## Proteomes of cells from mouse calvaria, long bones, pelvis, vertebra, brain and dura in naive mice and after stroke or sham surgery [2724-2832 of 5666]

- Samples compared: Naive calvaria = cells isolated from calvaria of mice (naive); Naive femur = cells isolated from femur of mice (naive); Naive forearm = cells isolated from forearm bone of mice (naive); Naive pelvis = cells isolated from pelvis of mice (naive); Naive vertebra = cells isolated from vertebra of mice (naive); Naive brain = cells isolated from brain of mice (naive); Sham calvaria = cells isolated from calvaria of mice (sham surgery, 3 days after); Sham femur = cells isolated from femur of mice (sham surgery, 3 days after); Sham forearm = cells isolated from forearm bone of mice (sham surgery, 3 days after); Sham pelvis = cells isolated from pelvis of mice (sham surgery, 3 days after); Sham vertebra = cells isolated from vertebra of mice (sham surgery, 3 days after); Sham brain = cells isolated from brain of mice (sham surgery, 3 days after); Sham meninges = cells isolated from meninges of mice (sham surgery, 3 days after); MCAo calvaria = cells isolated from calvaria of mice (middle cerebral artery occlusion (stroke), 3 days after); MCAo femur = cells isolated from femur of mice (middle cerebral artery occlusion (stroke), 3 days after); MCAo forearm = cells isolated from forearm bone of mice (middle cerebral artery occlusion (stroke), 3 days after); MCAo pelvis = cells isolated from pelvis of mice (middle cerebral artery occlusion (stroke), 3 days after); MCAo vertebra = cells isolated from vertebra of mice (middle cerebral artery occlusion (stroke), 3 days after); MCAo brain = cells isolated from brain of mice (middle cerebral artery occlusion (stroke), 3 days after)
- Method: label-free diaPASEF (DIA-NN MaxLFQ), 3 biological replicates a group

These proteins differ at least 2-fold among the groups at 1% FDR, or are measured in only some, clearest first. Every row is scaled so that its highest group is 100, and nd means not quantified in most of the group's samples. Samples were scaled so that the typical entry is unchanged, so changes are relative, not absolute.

gene	protein_name	Naive calvaria	Naive femur	Naive forearm	Naive pelvis	Naive vertebra	Naive brain	Sham calvaria	Sham femur	Sham forearm	Sham pelvis	Sham vertebra	Sham brain	Sham meninges	MCAo calvaria	MCAo femur	MCAo forearm	MCAo pelvis	MCAo vertebra	MCAo brain
Pmm2	Phosphomannomutase 2	65	83	88	86	70	28	58	100	77	77	59	47	37	80	49	81	80	60	45
Asb6	Ankyrin repeat and SOCS box protein 6	59	54	57	65	100	47	42	61	57	65	53	25	24	63	29	52	48	92	38
Grm5	Metabotropic glutamate receptor 5	42	35	51	40	31	93	nd	nd	23	nd	nd	100	nd	nd	nd	nd	nd	nd	71
Agk	Acylglycerol kinase, mitochondrial	33	30	30	30	42	100	26	31	29	40	42	84	43	36	34	31	32	34	87
Ipo4	Importin-4	39	45	56	51	32	60	nd	66	60	64	46	78	nd	nd	100	62	70	54	84
Eif2s2	Eukaryotic translation initiation factor 2 subunit 2	67	53	52	59	45	24	59	94	100	82	83	43	42	71	47	66	63	52	37
Ugt8	2-hydroxyacylsphingosine 1-beta-galactosyltransferase	nd	nd	nd	66	55	18	nd	100	94	87	85	77	nd	nd	nd	72	nd	nd	nd
Eml2	Echinoderm microtubule-associated protein-like 2	89	57	63	63	68	53	85	55	48	63	48	50	100	90	49	59	59	58	31
Cacybp	Calcyclin-binding protein	88	87	100	98	84	60	60	84	80	80	70	51	21	71	38	87	69	63	53
Zdhhc5	Palmitoyltransferase ZDHHC5	nd	27	26	29	20	57	nd	22	29	21	23	46	nd	nd	24	17	18	nd	100
Rin1	Ras and Rab interactor 1	nd	37	30	31	26	77	nd	45	29	31	nd	100	nd	nd	nd	nd	nd	nd	68
Prelid1	PRELI domain-containing protein 1, mitochondrial	nd	nd	26	20	25	100	nd	18	17	nd	20	nd	nd	nd	nd	nd	nd	nd	nd
Ranbp6	Ran-binding protein 6	nd	41	37	40	96	61	35	36	24	30	47	54	97	nd	29	43	30	100	54
Myo16	Unconventional myosin-XVI	nd	52	31	42	56	95	nd	44	32	35	22	77	38	26	nd	39	34	45	100
Jak3	Tyrosine-protein kinase JAK3	nd	22	nd	nd	nd	100	nd	50	33	38	22	79	nd	nd	nd	42	37	nd	65
Lrg1	Leucine-rich HEV glycoprotein	29	44	40	46	42	18	56	64	91	100	79	27	93	49	66	74	50	48	19
Odf2l	Protein BCAP	36	33	36	40	100	75	24	29	37	49	76	67	65	28	nd	34	26	66	95
Wdr18	WD repeat-containing protein 18	90	75	89	77	85	31	62	56	100	69	65	26	46	73	42	55	39	54	nd
Sfxn1	Sideroflexin-1	64	54	49	51	62	82	62	51	48	47	58	69	100	51	26	45	46	49	58
Mcm7	DNA replication licensing factor MCM7	95	100	100	91	78	nd	70	83	81	78	70	nd	29	84	76	90	96	79	nd
Cert1	Ceramide transfer protein	44	33	33	36	29	22	100	38	48	41	41	39	nd	36	59	44	50	46	21
Rnf212b	E3 ubiquitin-protein ligase RNF212B	nd	27	19	23	nd	nd	nd	nd	nd	nd	nd	nd	nd	nd	100	8	10	2	nd
Srp54	Signal recognition particle subunit SRP54	68	100	91	91	74	31	56	85	84	79	70	37	65	50	91	92	70	59	37
Inpp1	Inositol polyphosphate 1-phosphatase	42	43	47	47	37	93	29	50	41	42	32	75	nd	49	47	45	49	42	100
Myh11	Myosin-11	23	54	44	47	27	100	41	56	61	46	38	8	29	29	55	59	48	27	9
Slc26a11	Sodium-independent sulfate anion transporter	nd	5	nd	nd	15	100	nd	nd	nd	nd	nd	nd	nd	nd	nd	17	nd	nd	51
Smarce1	SWI/SNF-related matrix-associated actin-dependent regulator of chromatin subfamily E member 1	71	100	89	92	73	32	60	78	73	79	60	26	85	69	43	93	85	56	41
Chmp1b1/Chmp1b2	Charged multivesicular body protein 1B1	45	45	58	55	37	20	100	53	77	77	68	nd	nd	81	80	85	70	54	52
Pdcd10	Programmed cell death protein 10	76	89	92	87	87	59	60	88	71	76	62	64	27	64	82	74	100	66	89
Ppbp	Chemokine subfamily B Cys-X-Cys	54	58	60	38	37	nd	52	100	83	37	43	nd	16	39	32	50	48	36	nd
Serpina1e	Alpha-1-antitrypsin 1-5	40	28	25	24	39	nd	88	38	57	61	76	nd	87	39	100	45	44	54	nd
Pla2g15	Lysosomal phospholipase A and acyltransferase	49	61	69	67	67	37	48	64	65	67	67	21	59	31	100	44	57	56	25
Usp34	Ubiquitin carboxyl-terminal hydrolase 34	nd	23	23	nd	nd	nd	nd	29	24	6	19	nd	nd	nd	100	nd	nd	30	nd
Map7d1	MAP7 domain-containing protein 1	nd	37	35	38	34	60	nd	40	43	33	34	100	nd	nd	35	32	37	31	97
Rnaseh2c	Ribonuclease H2 subunit C	51	80	75	72	61	nd	55	91	100	82	62	nd	nd	46	74	72	66	58	nd
Pdia6	Protein disulfide-isomerase A6	56	81	76	76	84	29	46	89	83	100	88	42	44	49	25	87	77	68	40
Cmpk2	UMP-CMP kinase 2, mitochondrial	87	86	96	89	94	70	77	90	91	94	82	51	29	88	53	96	100	82	72
B4galnt1	Beta-1,4 N-acetylgalactosaminyltransferase 1	92	79	84	83	81	23	63	99	82	90	85	69	nd	100	77	95	80	85	21
Tecr	Very-long-chain enoyl-CoA reductase	59	33	37	34	57	100	45	34	36	33	55	54	67	40	30	43	33	82	39
Spire1	Protein spire homolog 1	nd	nd	nd	nd	nd	100	nd	nd	nd	nd	nd	63	nd	nd	nd	nd	19	nd	66
Mtnd5	NADH-ubiquinone oxidoreductase chain 5	nd	nd	nd	40	100	99	nd	24	12	27	48	52	82	nd	nd	26	26	62	61
Ankrd46	Ankyrin repeat domain-containing protein 46	nd	31	24	27	30	77	nd	28	38	36	31	96	nd	nd	nd	nd	nd	nd	100
Man1a1	Mannosyl-oligosaccharide 1,2-alpha-mannosidase IA	66	32	34	29	31	nd	85	29	26	28	27	nd	100	69	34	41	39	44	nd
Tpr	Nucleoprotein TPR	47	86	74	77	58	25	60	100	90	82	65	31	66	64	44	79	66	48	37
Nrp2	Neuropilin-2	75	nd	nd	nd	32	25	89	nd	nd	nd	nd	18	100	nd	nd	nd	18	19	18
Rpl18	Large ribosomal subunit protein eL18	80	25	32	33	33	25	30	67	55	45	62	32	24	40	19	41	37	100	21
Fah	Fumarylacetoacetase	nd	nd	nd	46	29	79	nd	25	20	nd	61	100	nd	nd	nd	20	nd	29	92
Spag7	Sperm-associated antigen 7	nd	84	58	74	51	nd	77	78	100	86	66	28	nd	56	56	76	54	47	nd
Tecpr1	Tectonin beta-propeller repeat-containing protein 1	nd	nd	nd	nd	nd	100	nd	nd	nd	nd	27	93	nd	nd	nd	nd	nd	15	56
Lbr	Delta(14)-sterol reductase LBR	97	68	74	76	68	nd	89	88	79	74	78	nd	35	100	48	87	86	100	nd
Sypl1	Synaptophysin-like protein 1	49	35	42	37	53	19	58	45	62	50	81	58	58	95	61	88	65	100	25
Ocrl	Inositol polyphosphate 5-phosphatase OCRL	nd	nd	nd	nd	nd	89	nd	20	23	29	33	72	nd	nd	nd	nd	20	nd	100
Ano3	Anoctamin-3	nd	12	11	nd	nd	11	100	nd	nd	nd	3	8	nd	16	50	nd	nd	nd	8
Oga	Protein O-GlcNAcase	56	49	50	53	48	100	nd	44	42	40	32	81	nd	nd	48	49	42	38	87
Ryr1	Ryanodine receptor 1	nd	9	14	18	78	nd	nd	25	9	17	63	nd	nd	nd	nd	19	15	100	18
Coa7	Cytochrome c oxidase assembly factor 7	nd	35	26	27	38	64	nd	27	23	24	32	59	nd	nd	45	28	36	35	100
Ank3	Ankyrin-3	32	68	52	62	32	87	28	100	76	55	38	85	19	52	36	72	55	33	44
Kpnb1	Importin subunit beta-1	54	81	78	74	66	61	45	77	64	75	62	65	34	50	81	100	94	67	87
Strn3	Striatin-3	41	39	40	38	37	86	24	36	36	38	32	61	48	nd	36	32	38	42	100
Mme	Neprilysin	48	39	56	31	59	29	nd	16	44	30	38	nd	100	nd	29	46	24	41	21
Aqr	RNA helicase aquarius	44	38	49	35	31	nd	100	36	33	26	33	nd	nd	59	32	33	46	33	nd
Mst1	Hepatocyte growth factor-like protein	59	nd	13	13	nd	nd	100	nd	nd	nd	nd	nd	73	54	nd	nd	nd	17	nd
Ace	Angiotensin-converting enzyme	45	nd	20	20	15	22	60	nd	14	15	17	19	100	56	10	nd	11	14	18
Dnaja2	DnaJ homolog subfamily A member 2	33	39	40	37	35	69	41	42	40	39	45	100	29	44	30	46	43	43	81
Smchd1	Structural maintenance of chromosomes flexible hinge domain-containing protein 1	41	27	31	31	28	17	33	30	32	27	29	26	22	30	31	29	32	28	100
Pde4d	3',5'-cyclic-AMP phosphodiesterase 4D	nd	25	nd	nd	nd	83	nd	19	25	37	24	100	nd	nd	nd	nd	nd	nd	89
Hspbp1	Hsp70-binding protein 1	100	47	47	46	38	38	29	30	22	26	23	nd	nd	54	29	29	26	25	24
Ppp1cb	Serine/threonine-protein phosphatase PP1-beta catalytic subunit	59	40	41	44	48	99	96	46	47	46	52	97	69	71	35	58	61	85	100
Pbxip1	Pre-B-cell leukemia transcription factor-interacting protein 1	nd	53	47	49	100	19	nd	41	61	53	64	49	nd	37	92	40	36	62	16
Timm21	Mitochondrial import inner membrane translocase subunit Tim21	77	42	45	47	100	41	nd	34	40	43	66	28	nd	nd	nd	37	47	83	31
Brd4	Bromodomain-containing protein 4	52	73	69	53	55	nd	72	84	100	73	86	29	65	56	72	85	61	51	27
Tiam2	Rho guanine nucleotide exchange factor TIAM2	nd	nd	nd	nd	nd	100	nd	nd	17	nd	nd	82	nd	nd	nd	nd	nd	nd	82
Cryz	Quinone oxidoreductase	nd	24	22	22	30	85	40	22	30	25	29	74	67	nd	62	30	26	38	100
Ankrd2	Ankyrin repeat domain-containing protein 2	nd	nd	nd	42	47	nd	nd	nd	32	35	81	nd	nd	nd	52	25	39	100	nd
Rpl15	Large ribosomal subunit protein eL15	74	24	42	33	40	27	47	65	61	45	73	22	44	51	22	32	41	100	17
Nedd4l	E3 ubiquitin-protein ligase NEDD4-like	54	49	53	51	50	100	28	32	27	39	31	49	81	32	25	26	35	35	88
Trex1	Three-prime repair exonuclease 1	81	75	75	79	79	23	49	73	65	90	69	36	nd	77	100	71	93	77	39
Ptcd1	Pentatricopeptide repeat-containing protein 1, mitochondrial	13	40	42	36	20	43	29	43	89	55	54	49	nd	nd	100	48	32	23	80
Ccdc167	Coiled-coil domain-containing protein 167	31	24	28	27	21	nd	53	60	100	83	68	nd	nd	nd	42	28	23	30	28
Usp9x	Ubiquitin carboxyl-terminal hydrolase 9X	64	50	52	57	44	100	52	56	49	55	53	100	29	54	62	57	56	51	64
Pck2	Phosphoenolpyruvate carboxykinase [GTP], mitochondrial	92	83	89	95	98	48	72	85	83	100	88	46	78	53	77	80	74	72	39
Sf3b2	Splicing factor 3B subunit 2	50	77	72	76	52	24	69	96	100	82	73	43	65	72	78	89	71	64	33
Gdi2	Rab GDP dissociation inhibitor beta	74	52	65	58	58	100	55	43	45	42	44	45	45	71	28	55	61	53	56
Tsc22d3	TSC22 domain family protein 3	nd	15	14	nd	nd	30	nd	12	nd	nd	24	77	nd	nd	nd	23	33	nd	100
Osbpl10	Oxysterol-binding protein-related protein 10	nd	nd	nd	nd	nd	87	nd	nd	nd	nd	nd	100	nd	nd	14	nd	nd	nd	61
Rps24	Small ribosomal subunit protein eS24	100	58	63	81	70	37	44	72	61	52	76	24	54	67	38	66	79	96	21
Arpc2	Actin-related protein 2/3 complex subunit 2	88	70	89	76	71	100	89	66	69	65	64	35	30	75	49	82	88	68	56
Uba1y/Uba1	Ubiquitin-like modifier-activating enzyme 1 Y	59	65	68	74	59	91	64	84	74	77	64	73	36	58	100	93	91	81	87
Exoc2	Exocyst complex component 2	32	48	45	45	46	100	31	44	46	45	41	76	nd	31	62	46	42	43	65
Mrpl40	Large ribosomal subunit protein mL40	nd	20	19	20	20	19	nd	32	29	27	27	100	nd	nd	35	17	14	30	45
Ttll12	Tubulin--tyrosine ligase-like protein 12	90	100	88	94	80	58	65	77	80	70	66	49	35	68	88	69	85	67	49
Hsdl2	Hydroxysteroid dehydrogenase-like protein 2	32	55	44	61	89	45	39	51	45	48	77	61	100	39	73	66	50	79	48
Irag1	Inositol 1,4,5-triphosphate receptor associated 1	nd	nd	nd	nd	nd	9	100	9	nd	nd	nd	nd	nd	nd	27	12	nd	30	nd
Cul5	Cullin-5	34	34	44	36	43	100	29	31	29	34	37	76	33	32	40	45	35	39	68
Acp1	Low molecular weight phosphotyrosine protein phosphatase	76	96	82	93	76	72	52	100	97	91	64	67	28	76	56	74	76	55	90
P4ha2	Prolyl 4-hydroxylase subunit alpha-2	64	nd	21	nd	47	nd	69	nd	nd	nd	34	nd	100	nd	nd	nd	nd	nd	nd
Ado	2-aminoethanethiol dioxygenase	39	30	34	35	44	72	nd	53	36	32	41	100	nd	47	73	40	36	38	77
Cyld	Ubiquitin carboxyl-terminal hydrolase CYLD	nd	nd	44	14	65	96	nd	37	18	20	24	83	nd	nd	31	28	34	nd	100
Ncstn	Nicastrin	34	46	42	44	47	33	31	50	35	46	47	26	24	35	100	45	41	36	42
Acap2	Arf-GAP with coiled-coil, ANK repeat and PH domain-containing protein 2	48	29	34	35	40	57	89	40	35	36	35	55	nd	70	100	40	37	38	44
Snx18	Sorting nexin-18	66	68	58	57	55	30	75	69	77	74	62	26	100	50	67	60	63	58	32
Lars1	Leucine--tRNA ligase, cytoplasmic	100	91	94	96	88	54	92	85	79	87	81	54	70	100	72	96	98	95	31
Mtmr1	Phosphatidylinositol-3-phosphate phosphatase MTMR1	nd	24	33	24	22	100	25	33	49	38	31	65	nd	nd	26	17	27	29	57
Luzp1	Leucine zipper protein 1	19	27	23	26	33	100	20	21	15	21	28	47	19	nd	12	35	31	31	49
Dennd1c	DENN domain-containing protein 1C	nd	nd	nd	12	nd	nd	nd	48	62	49	37	nd	nd	nd	100	39	51	36	nd
Mmut	Methylmalonyl-CoA mutase, mitochondrial	nd	42	42	42	82	68	nd	43	43	52	74	75	100	nd	38	50	45	75	69
Rragd/Rragc	Ras-related GTP-binding protein D	97	71	79	70	73	100	nd	40	42	41	31	nd	43	47	96	31	49	41	58
Cacna1b	Voltage-dependent N-type calcium channel subunit alpha-1B	nd	nd	nd	nd	nd	82	nd	nd	nd	nd	nd	100	nd	nd	nd	nd	nd	17	71
Tmem119	Transmembrane protein 119	nd	nd	nd	nd	15	35	nd	nd	nd	nd	12	45	100	nd	nd	nd	nd	nd	28